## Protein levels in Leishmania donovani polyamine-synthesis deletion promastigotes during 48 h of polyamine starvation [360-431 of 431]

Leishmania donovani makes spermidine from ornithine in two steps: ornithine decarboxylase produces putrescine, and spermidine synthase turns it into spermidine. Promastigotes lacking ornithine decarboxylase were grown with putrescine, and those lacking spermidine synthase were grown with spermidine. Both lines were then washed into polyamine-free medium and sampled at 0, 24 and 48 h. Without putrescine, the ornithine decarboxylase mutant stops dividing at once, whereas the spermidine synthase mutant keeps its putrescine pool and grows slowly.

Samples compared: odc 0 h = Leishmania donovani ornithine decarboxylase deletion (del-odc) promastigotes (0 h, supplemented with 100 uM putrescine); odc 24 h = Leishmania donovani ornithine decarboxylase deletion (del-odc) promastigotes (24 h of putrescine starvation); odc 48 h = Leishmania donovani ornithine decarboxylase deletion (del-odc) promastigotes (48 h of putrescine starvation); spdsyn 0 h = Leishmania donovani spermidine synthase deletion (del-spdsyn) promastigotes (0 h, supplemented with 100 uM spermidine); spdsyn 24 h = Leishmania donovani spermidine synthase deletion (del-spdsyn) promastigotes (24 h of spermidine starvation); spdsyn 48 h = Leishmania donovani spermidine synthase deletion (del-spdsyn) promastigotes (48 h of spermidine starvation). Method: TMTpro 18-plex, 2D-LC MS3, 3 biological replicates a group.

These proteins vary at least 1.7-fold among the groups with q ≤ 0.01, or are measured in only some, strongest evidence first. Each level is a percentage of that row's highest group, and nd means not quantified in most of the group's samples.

| Symbol | Accession | Description | odc 0 h | odc 24 h | odc 48 h | spdsyn 0 h | spdsyn 24 h | spdsyn 48 h |
| --- | --- | --- | --- | --- | --- | --- | --- | --- |
| LDBPK_151200 | E9BCF8 | 60S acidic ribosomal protein P2 | 100 | 71 | 48 | 79 | 75 | 68 |
| LDBPK_111210 | E9BAV9 | ATP-binding cassette protein subfamily A, member 2, putative | 49 | 74 | 100 | 59 | 62 | 86 |
| LDBPK_342900 | E9BR88 | Uncharacterized protein | 100 | 62 | 51 | 95 | 88 | 83 |
| LDBPK_120220 | E9BAZ9 | Beta-lactamase family protein | 100 | 90 | 75 | 56 | 53 | 63 |
| LDBPK_321550 | E9BNQ8 | rRNA processing family protein | 100 | 63 | 53 | 80 | 77 | 72 |
| LDBPK_351440 | E9BS20 | 60S ribosomal protein L2, putative | 100 | 69 | 44 | 91 | 82 | 84 |
| LDBPK_041030 | E9B868 | COPI associated protein, putative | 48 | 71 | 84 | 59 | 83 | 100 |
| LDBPK_331170 | E9BQ46 | Uncharacterized protein | 100 | 50 | 50 | 91 | 84 | 75 |
| LDBPK_230300 | E9BG50 | Citrulline--aspartate ligase | 100 | 75 | 83 | 58 | 48 | 80 |
| LDBPK_080650 | E9B9H0 | Amastin surface glycofamily protein | 79 | 100 | 89 | 54 | 74 | 100 |
| LDBPK_070950 | E9B986 | Membrane-associated protein | 100 | 76 | 46 | 93 | 73 | 71 |
| LDBPK_364600 | E9BUG8 | Alternative oxidase | 60 | 78 | 100 | 53 | 60 | 82 |
| LDBPK_230500 | E9BG70 | Trypanothione synthetase, putative | 98 | 100 | 91 | 62 | 57 | 57 |
| LDBPK_150740 | E9BCB4 | Uncharacterized protein | 100 | 88 | 88 | 85 | 57 | 64 |
| LDBPK_261030 | E9BIB5 | 2Fe-2S ferredoxin-type domain-containing protein | 69 | 100 | 96 | 55 | 66 | 63 |
| LDBPK_361130 | E9BTH3 | Ribosomal protein L24, putative | 100 | 62 | 50 | 74 | 96 | 71 |
| LDBPK_050480 | E9B8D8 | Monocarboxylate transporter-like protein | 86 | 66 | 57 | 85 | 100 | 79 |
| LDBPK_171430 | E9BDG5 | Ubiquitin-like domain-containing protein | 100 | 78 | 73 | 68 | 66 | 51 |
| LDBPK_351490 | E9BS25 | Arginase | 68 | 87 | 100 | 53 | 77 | 84 |
| LDBPK_100130 | E9BA61 | Uncharacterized protein | 85 | 55 | 48 | 100 | 96 | 59 |
| LDBPK_302760 | E9BM19 | Uncharacterized protein | 100 | 68 | 54 | 82 | 72 | 61 |
| LDBPK_261270 | E9BID9 | JmjC domain-containing protein | 100 | 79 | 53 | 93 | 84 | 82 |
| LDBPK_300400 | E9BLD4 | Hydrolase_4 domain-containing protein | 100 | 67 | 56 | 100 | 86 | 87 |
| LDBPK_261110 | E9BIC3 | Uncharacterized protein | 45 | 100 | 55 | 84 | 67 | 48 |
| LDBPK_120610 | E9BB41 | Serine/threonine-protein phosphatase | 76 | 89 | 100 | 57 | 69 | 67 |
| LDBPK_161000 | E9BCV3 | Protein kinase, putative | 55 | 78 | 95 | 84 | 89 | 100 |
| LDBPK_363210 | E9BU30 | Cullin-like protein | 100 | 81 | 51 | 93 | 73 | 79 |
| LDBPK_150860 | E9BCC6 | Dolichol phosphate-mannose biosynthesis regulatory protein | 100 | 84 | 55 | 89 | 86 | 64 |
| LDBPK_320730 | E9BNH7 | Ubiquitin carrier protein 4, putative | 50 | 74 | 59 | 70 | 84 | 100 |
| LDBPK_120180 | E9BAZ5 | Uncharacterized protein | 86 | 81 | 52 | 100 | 78 | 73 |
| LDBPK_310290 | E9BMF1 | Fe2OG dioxygenase domain-containing protein | 88 | 65 | 56 | 100 | 96 | 93 |
| LDBPK_201260 | E9BES5 | DUF1935 domain-containing protein | 51 | 69 | 60 | 100 | 98 | 83 |
| LDBPK_080550 | E9B9G0 | Uncharacterized protein | 87 | 87 | 50 | 100 | 96 | 55 |
| LDBPK_321220 | E9BNM5 | Elongation of fatty acids protein | 85 | 65 | 49 | 100 | 86 | 77 |
| LDBPK_364730 | E9BUI1 | 60S ribosomal protein L18, putative | 100 | 69 | 48 | 89 | 81 | 74 |
| LDBPK_030420 | E9B7R0 | 60S acidic ribosomal protein P2, putative | 100 | 64 | 43 | 84 | 67 | 68 |
| LDBPK_230570 | E9BG77 | Ribosomal RNA methyltransferase-like protein | 93 | 100 | 79 | 55 | 68 | 66 |
| LDBPK_281300 | E9BJK1 | Copine i-like protein | 55 | 77 | 100 | 63 | 63 | 83 |
| LDBPK_283130 | E9BK29 | Component of oligomeric Golgi complex 8 | 96 | 100 | 59 | 45 | 66 | 47 |
| LDBPK_312610 | E9BN31 | EGF-like domain-containing protein | 75 | 82 | 55 | 96 | 99 | 100 |
| LDBPK_250950 | E9BHJ9 | SLBP_RNA_bind domain-containing protein | 69 | 100 | 90 | 61 | 70 | 57 |
| LDBPK_270330 | E9BIW7 | Uncharacterized protein | 46 | 46 | 46 | 46 | 100 | 64 |
| LDBPK_100150 | E9BA63 | Nucleoside phosphatase, putative | 100 | 88 | 77 | 90 | 76 | 54 |
| LDBPK_010710 | E9B7D5 | PLAC8_family_putative/Pfam:PF04749 | 99 | 88 | 56 | 96 | 100 | 99 |
| LDBPK_044300 | E9BRM9 | AAA domain family protein | 100 | 64 | 51 | 89 | 77 | 67 |
| LDBPK_260030 | E9BI15 | Methylmalonyl-coa epimerase-like protein | 90 | 98 | 100 | 62 | 57 | 68 |
| LDBPK_191470 | E9BED6 | PIH1 domain-containing protein | 76 | 62 | 56 | 100 | 71 | 65 |
| LDBPK_181330 | E9BDW4 | C3H1-type domain-containing protein | 57 | 80 | 86 | 58 | 66 | 100 |
| LDBPK_312100 | E9BMY1 | Uncharacterized protein | 58 | 77 | 90 | 75 | 82 | 100 |
| LDBPK_260690 | E9BI82 | Uncharacterized protein | 100 | 82 | 58 | 74 | 79 | 61 |
| LDBPK_101460 | E9BAI8 | Fatty acid desaturase, putative | 100 | 94 | 57 | 93 | 94 | 78 |
| LDBPK_201470 | E9BEU6 | Uncharacterized protein | 81 | 100 | 46 | 97 | 98 | 95 |
| LDBPK_211540 | E9BFE0 | RING-type domain-containing protein | 55 | 84 | 88 | 73 | 100 | 85 |
| LDBPK_301920 | E9BLT5 | Succinyl-coa:3-ketoacid-coenzyme a transferase-like protein | 100 | 91 | 94 | 85 | 63 | 53 |
| LDBPK_180440 | E9BDM5 | Phosphatidic acid phosphatase, putative | 100 | 66 | 52 | 69 | 56 | 53 |
| LDBPK_150360 | E9BC77 | Ecotin, putative | 91 | 100 | 57 | 80 | 80 | 72 |
| LDBPK_231280 | E9BGE2 | HIT domain-containing protein | 69 | 81 | 100 | 49 | 64 | 68 |
| LDBPK_111270 | E9BAW3 | TatD related deoxyribonuclease, putative | 88 | 90 | 100 | 63 | 57 | 72 |
| LDBPK_290520 | E9BKJ8 | Cofilin-like protein | 57 | 64 | 79 | 74 | 76 | 100 |
| LDBPK_210360 | E9BF21 | Uncharacterized protein | 100 | 88 | 53 | 96 | 85 | 95 |
| LDBPK_260660 | E9BI79 | t-SNARE coiled-coil homology domain-containing protein | 100 | 69 | 56 | 62 | 63 | 58 |
| LDBPK_323650 | E9BPB5 | C2HC/C3H-type domain-containing protein | 87 | 72 | 56 | 100 | 89 | 90 |
| LDBPK_110150 | E9BAK3 | Uncharacterized protein | 99 | 63 | 57 | 100 | 76 | 65 |
| LDBPK_050310 | E9B8C1 | Uncharacterized protein | 61 | 74 | 76 | 55 | 79 | 100 |
| LDBPK_030220 | E9B7P0 | Long chain fatty Acyl CoA synthetase, putative | 85 | 77 | 100 | 56 | 63 | 63 |
| LDBPK_080800 | E9B9I2 | Uncharacterized protein | 59 | 69 | 69 | 57 | 73 | 100 |
| LDBPK_251470 | E9BHQ1 | Uncharacterized protein | 76 | 65 | 54 | 100 | 80 | 81 |
| LDBPK_331040 | E9BQ33 | Rhodanese domain-containing protein | 52 | 93 | 100 | 60 | 62 | 55 |
| LDBPK_040960 | E9B861 | Adenylate kinase, putative | 55 | 62 | 75 | 91 | 100 | 93 |
| LDBPK_360920 | E9BTF2 | Protein kinase, putative | 57 | 81 | 79 | 70 | 86 | 100 |
| LDBPK_324130 | E9BPG2 | H/ACA ribonucleoprotein complex subunit | 98 | 56 | 57 | 100 | 82 | 73 |
| LDBPK_343380 | E9BRD6 | Adenosine kinase | 93 | 75 | 56 | 100 | 97 | 61 |